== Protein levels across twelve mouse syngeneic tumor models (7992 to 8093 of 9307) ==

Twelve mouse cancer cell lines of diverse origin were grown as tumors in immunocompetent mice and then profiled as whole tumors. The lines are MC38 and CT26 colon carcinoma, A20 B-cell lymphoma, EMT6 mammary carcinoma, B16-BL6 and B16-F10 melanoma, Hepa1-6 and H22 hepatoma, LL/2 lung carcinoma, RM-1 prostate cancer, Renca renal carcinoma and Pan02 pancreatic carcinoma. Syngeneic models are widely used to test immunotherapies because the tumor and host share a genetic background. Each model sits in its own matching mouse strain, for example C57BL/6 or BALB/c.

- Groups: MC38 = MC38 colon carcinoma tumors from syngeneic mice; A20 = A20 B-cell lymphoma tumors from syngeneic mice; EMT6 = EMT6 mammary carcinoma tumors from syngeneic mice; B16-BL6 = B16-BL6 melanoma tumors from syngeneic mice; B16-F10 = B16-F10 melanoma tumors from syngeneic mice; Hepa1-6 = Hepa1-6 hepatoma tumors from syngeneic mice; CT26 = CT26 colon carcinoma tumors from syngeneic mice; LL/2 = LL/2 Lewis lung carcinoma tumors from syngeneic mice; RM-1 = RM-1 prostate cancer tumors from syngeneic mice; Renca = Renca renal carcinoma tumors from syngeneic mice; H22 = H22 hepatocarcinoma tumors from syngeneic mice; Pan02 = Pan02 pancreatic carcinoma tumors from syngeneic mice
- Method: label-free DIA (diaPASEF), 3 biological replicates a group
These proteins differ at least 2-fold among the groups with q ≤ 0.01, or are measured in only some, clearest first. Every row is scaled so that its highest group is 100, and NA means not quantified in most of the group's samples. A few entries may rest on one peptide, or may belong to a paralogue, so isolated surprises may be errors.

Symbol,Accession,Description,MC38,A20,EMT6,B16-BL6,B16-F10,Hepa1-6,CT26,LL/2,RM-1,Renca,H22,Pan02
Med9,Q8VCS6,Mediator of RNA polymerase II transcription subunit 9,64,71,46,66,41,71,68,59,68,50,100,53
P01759,P01759,Ig heavy chain V region BCL1,NA,NA,84,NA,NA,NA,20,NA,NA,30,100,NA
Nprl2,Q9WUE4,GATOR1 complex protein NPRL2,31,100,56,52,60,37,62,40,38,47,67,48
Cttnbp2,B9EJA2,Cortactin-binding protein 2,22,NA,NA,100,53,37,NA,23,35,NA,9,20
Unc5a,Q8K1S4,Netrin receptor UNC5A,NA,NA,NA,NA,NA,NA,NA,100,32,NA,13,NA
Rwdd4,Q9CPR1,RWD domain-containing protein 4,97,87,86,94,60,100,88,40,95,74,69,61
Mrpl48,Q8JZS9,Large ribosomal subunit protein mL48,98,83,43,92,100,61,75,70,74,80,60,57
Psenen,Q9CQR7,Gamma-secretase subunit PEN-2,27,45,45,100,95,21,40,30,24,59,48,42
Ift20,Q61025,Intraflagellar transport protein 20 homolog,63,33,65,44,37,45,32,41,55,100,66,85
Gstm4,Q8R5I6,Glutathione S-transferase Mu 4,35,69,93,71,51,100,NA,44,34,69,26,91
Stx16,Q8BVI5,Syntaxin-16,51,52,61,54,81,43,64,83,100,70,61,62
Cenpe,Q6RT24,Centromere-associated protein E,69,92,49,62,63,51,87,91,61,57,100,52
Cyp4v2,Q9DBW0,Cytochrome P450 4V2,46,48,50,43,67,38,44,100,51,53,30,38
Etv5,Q9CXC9,ETS translocation variant 5,26,NA,NA,NA,NA,57,78,22,100,NA,NA,NA
Clec2i,Q9WVF9,C-type lectin domain family 2 member I,60,40,41,100,87,35,34,48,40,46,NA,56
Cnbp,P53996,CCHC-type zinc finger nucleic acid binding protein,37,52,60,78,74,58,78,43,100,49,67,54
Osbpl10,S4R1M9,Oxysterol-binding protein-related protein 10,78,64,79,86,72,100,53,41,27,44,18,83
Map6,Q7TSJ2,Microtubule-associated protein 6,23,NA,43,45,26,NA,66,26,21,44,100,23
Coa8,Q9CQW7,Cytochrome c oxidase assembly factor 8,51,50,41,100,98,47,35,48,49,44,59,45
Bloc1s1,O55102,Biogenesis of lysosome-related organelles complex 1 subunit 1,92,45,76,100,82,75,94,66,50,88,55,95
Znf235,Q61116,Zinc finger protein 235,26,NA,49,67,81,90,100,51,91,NA,26,73
Eif4ebp2,P70445,Eukaryotic translation initiation factor 4E-binding protein 2,24,77,53,38,74,51,31,51,100,62,42,68
Mon1b,Q8BMQ8,Vacuolar fusion protein MON1 homolog B,65,96,83,57,68,67,71,62,42,100,55,61
Ophn1,Q99J31,Oligophrenin-1,61,39,60,50,52,45,37,29,31,86,37,100
Ccdc159,Q8C963,Coiled-coil domain-containing protein 159,37,45,45,59,60,70,58,37,26,50,100,57
Rasl12,Q08AT1,Ras-like protein family member 12,NA,9,74,NA,NA,100,NA,NA,59,65,NA,26
Exosc5,Q9CRA8,Exosome complex component RRP46,64,92,62,43,62,69,78,73,100,51,82,54
Dcaf12,Q8BGZ3,DDB1- and CUL4-associated factor 12,17,100,32,NA,22,16,21,27,22,NA,21,21
Apex2,Q68G58,DNA-(apurinic or apyrimidinic site) endonuclease 2,100,89,39,33,NA,46,46,52,40,62,70,35
Shroom2,A2ALU4,Protein Shroom2,31,43,43,75,100,63,32,28,36,83,65,49
Prxl2c,Q9D1A0,Peroxiredoxin-like 2C,100,28,69,45,36,45,65,49,43,26,31,51
Slpi,P97430,Antileukoproteinase,NA,NA,16,NA,NA,NA,NA,NA,NA,100,30,NA
Lrp10,Q7TQH7,Low-density lipoprotein receptor-related protein 10,46,74,60,73,63,41,52,66,100,65,58,80
Tmem185b,Q8R3R5,Transmembrane protein 185B,36,71,43,96,100,37,47,47,44,42,57,53
Bcl7c,O08664,B-cell CLL/lymphoma 7 protein family member C,34,39,41,40,31,42,32,35,100,25,73,58
Snrpg,P62309,Small nuclear ribonucleoprotein G,82,100,60,63,79,67,77,72,82,49,75,62
Galnt1,O08912,Polypeptide N-acetylgalactosaminyltransferase 1,43,66,48,81,85,46,100,51,87,55,53,54
Phf21a,Q6ZPK0,PHD finger protein 21A,52,43,70,36,30,73,48,48,100,67,49,64
P01643,P01643,Ig kappa chain V-V region MOPC 173,46,NA,55,27,14,51,11,60,49,21,100,84
Tlr12,Q6QNU9,Toll-like receptor 12,100,40,NA,NA,NA,19,NA,52,27,NA,NA,26
Rab11a,P62492,Ras-related protein Rab-11A,19,23,65,51,100,49,37,29,41,47,62,36
Mrps18c,Q8R2L5,Small ribosomal subunit protein bS18m,87,100,41,75,79,61,74,71,65,100,67,50
Aste1,Q8BIR2,Single-strand DNA endonuclease ASTE1,87,71,32,74,79,61,45,100,94,56,53,56
Ube2v1,Q9CZY3,Ubiquitin-conjugating enzyme E2 variant 1,76,100,79,74,44,74,55,59,75,88,64,70
Slc25a43,A2A3V2,Solute carrier family 25 member 43,34,NA,38,65,65,38,27,100,28,NA,NA,NA
Patl1,Q3TC46,Protein PAT1 homolog 1,82,83,81,57,47,100,55,66,65,54,76,52
Chl1,P70232,Neural cell adhesion molecule L1-like protein,24,22,48,33,22,21,25,21,22,34,100,50
Dnm3,Q8BZ98,Dynamin-3,38,60,53,32,36,34,21,57,33,52,100,60
Cops3,O88543,COP9 signalosome complex subunit 3,51,51,69,64,49,71,71,57,68,83,100,72
Kdm6b,Q5NCY0,Lysine-specific demethylase 6B,36,70,34,41,60,47,27,26,100,34,41,44
Cyb5r2,Q3KNK3,NADH-cytochrome b5 reductase 2,NA,NA,NA,24,18,NA,NA,NA,NA,100,NA,NA
Lrrcc1,Q69ZB0,Leucine-rich repeat and coiled-coil domain-containing protein 1,42,38,30,87,100,34,47,45,40,45,37,50
Insig1,Q8BGI3,Insulin-induced gene 1 protein,14,52,34,76,100,NA,49,96,27,35,NA,22
Itpa,Q9D892,Inosine triphosphate pyrophosphatase,55,83,67,52,46,76,65,79,70,100,77,52
Runx3,Q64131,Runt-related transcription factor 3,28,100,42,24,NA,23,36,23,16,24,15,40
Arhgap19,Q8BRH3,Rho GTPase-activating protein 19,92,NA,51,91,91,55,NA,100,49,21,78,NA
Rnf20,Q5DTM8,E3 ubiquitin-protein ligase BRE1A,64,100,54,48,51,85,58,74,73,61,73,59
Gatad2b,Q8VHR5,Transcriptional repressor p66-beta,39,77,53,52,55,77,56,53,100,52,79,48
Kgd4,Q9CQX8,Alpha-ketoglutarate dehydrogenase component 4,59,61,42,55,100,30,50,64,55,66,46,46
Hypk,Q9CR41,Huntingtin-interacting protein K,66,81,68,46,44,59,58,86,94,54,100,56
Lrrc57,Q9D1G5,Leucine-rich repeat-containing protein 57,79,84,77,100,95,50,73,88,61,86,55,81
Chst15,Q91XQ5,Carbohydrate sulfotransferase 15,100,NA,89,74,49,85,82,71,35,46,16,24
Cd2bp2,Q9CWK3,CD2 antigen cytoplasmic tail-binding protein 2,70,93,54,51,48,65,71,49,100,52,79,49
Ces2e,Q8BK48,Pyrethroid hydrolase Ces2e,NA,9,37,21,28,100,15,NA,NA,26,19,14
Mex3c,Q05A36,RNA-binding E3 ubiquitin-protein ligase MEX3C,99,91,67,54,70,62,51,73,77,25,31,100
Rgmb,Q7TQ33,Repulsive guidance molecule B,37,16,70,NA,23,36,90,70,35,49,27,100
Saa3,P04918,Serum amyloid A-3 protein,NA,8,26,10,22,NA,NA,NA,NA,NA,100,NA
Ambra1,A2AH22,Activating molecule in BECN1-regulated autophagy protein 1,57,90,56,64,100,70,73,66,81,43,55,51
Them4,Q3UUI3,Acyl-coenzyme A thioesterase THEM4,66,73,55,63,61,68,50,49,100,39,56,39
Slc38a9,Q8BGD6,Neutral amino acid transporter 9,49,100,47,47,86,40,53,70,42,77,73,57
Brd8,Q8R3B7,Bromodomain-containing protein 8,53,100,48,45,52,60,76,61,81,47,57,53
Adck5,Q80V03,Uncharacterized aarF domain-containing protein kinase 5,39,80,56,50,57,41,99,41,55,100,51,71
Brd9,Q3UQU0,Bromodomain-containing protein 9,50,87,62,47,54,67,100,60,79,48,82,63
Pkmyt1,Q9ESG9,Membrane-associated tyrosine- and threonine-specific cdc2-inhibitory kinase,91,68,29,64,66,38,74,100,51,50,54,34
Sema3c,Q62181,Semaphorin-3C,28,NA,100,NA,NA,44,NA,NA,NA,14,NA,54
N4bp1,Q6A037,NEDD4-binding protein 1,66,44,64,54,55,77,57,63,91,68,100,51
Senp7,Q8BUH8,Sentrin-specific protease 7,59,90,41,66,76,72,81,62,100,87,67,95
Mcoln2,Q8K595,Mucolipin-2,NA,100,NA,12,40,NA,NA,NA,NA,NA,NA,NA
Dpy19l4,A2AJQ3,Probable C-mannosyltransferase DPY19L4,63,35,77,74,89,56,57,52,73,44,43,100
Rexo2,Q9D8S4,"Oligoribonuclease, mitochondrial",56,76,68,100,90,47,80,49,61,79,95,90
Slc25a32,Q8BMG8,Solute carrier family 25 member 32,100,79,53,80,73,51,81,67,45,43,82,45
Cacul1,Q8R0X2,CDK2-associated and cullin domain-containing protein 1,45,67,99,93,82,71,57,76,82,100,71,82
Arhgap11a,Q80Y19,Rho GTPase-activating protein 11A,29,100,35,47,62,33,46,36,49,34,80,27
Sec23ip,Q6NZC7,SEC23-interacting protein,81,68,97,77,65,100,76,50,75,75,63,78
Rpl37,Q9D823,Large ribosomal subunit protein eL37,100,24,71,53,58,19,21,25,47,70,44,41
Snrpe,P62305,Small nuclear ribonucleoprotein E,100,78,47,64,60,42,56,45,54,38,46,46
Micu3,Q9CTY5,"Calcium uptake protein 3, mitochondrial",73,29,18,100,88,34,50,38,33,76,54,40
Cop1,Q9R1A8,E3 ubiquitin-protein ligase COP1,40,54,75,85,100,93,76,95,100,51,57,85
Zer1,Q80ZJ6,Protein zer-1 homolog,40,53,50,64,62,60,44,63,45,50,44,100
Clec1b,Q9JL99,C-type lectin domain family 1 member B,32,NA,96,30,100,27,68,24,23,33,31,NA
Haus7,Q8BKT8,HAUS augmin-like complex subunit 7,100,61,58,79,59,56,76,85,52,48,73,65
Ankrd13c,Q3UX43,Ankyrin repeat domain-containing protein 13C,67,65,39,100,96,57,64,81,48,59,87,69
Fam110a,Q8R184,Protein FAM110A,34,36,52,51,35,85,63,50,95,100,62,60
Polr2j,O08740,DNA-directed RNA polymerase II subunit RPB11,62,100,49,57,57,58,74,62,74,57,58,53
Ndufa5,Q9CPP6,NADH dehydrogenase [ubiquinone] 1 alpha subcomplex subunit 5,44,51,42,59,100,36,71,49,52,82,38,47
Zmym3,Q9JLM4,Zinc finger MYM-type protein 3,46,84,81,88,100,56,75,70,86,57,48,90
Spag1,Q80ZX8,Sperm-associated antigen 1,22,87,100,40,63,NA,19,38,26,18,NA,40
Nudcd3,Q8R1N4,NudC domain-containing protein 3,46,64,57,63,48,52,51,84,43,43,100,45
Retnlg,Q8K426,Resistin-like gamma,9,NA,100,NA,NA,15,12,10,9,10,31,14
Gle1,Q8R322,mRNA export factor GLE1,57,94,51,61,100,70,65,66,62,48,54,51
Apbb1,Q9QXJ1,Amyloid beta precursor protein binding family B member 1,35,NA,42,19,42,100,37,46,25,NA,74,92
Yju2,Q9D6J3,Splicing factor YJU2,68,62,42,69,68,59,71,71,93,86,100,46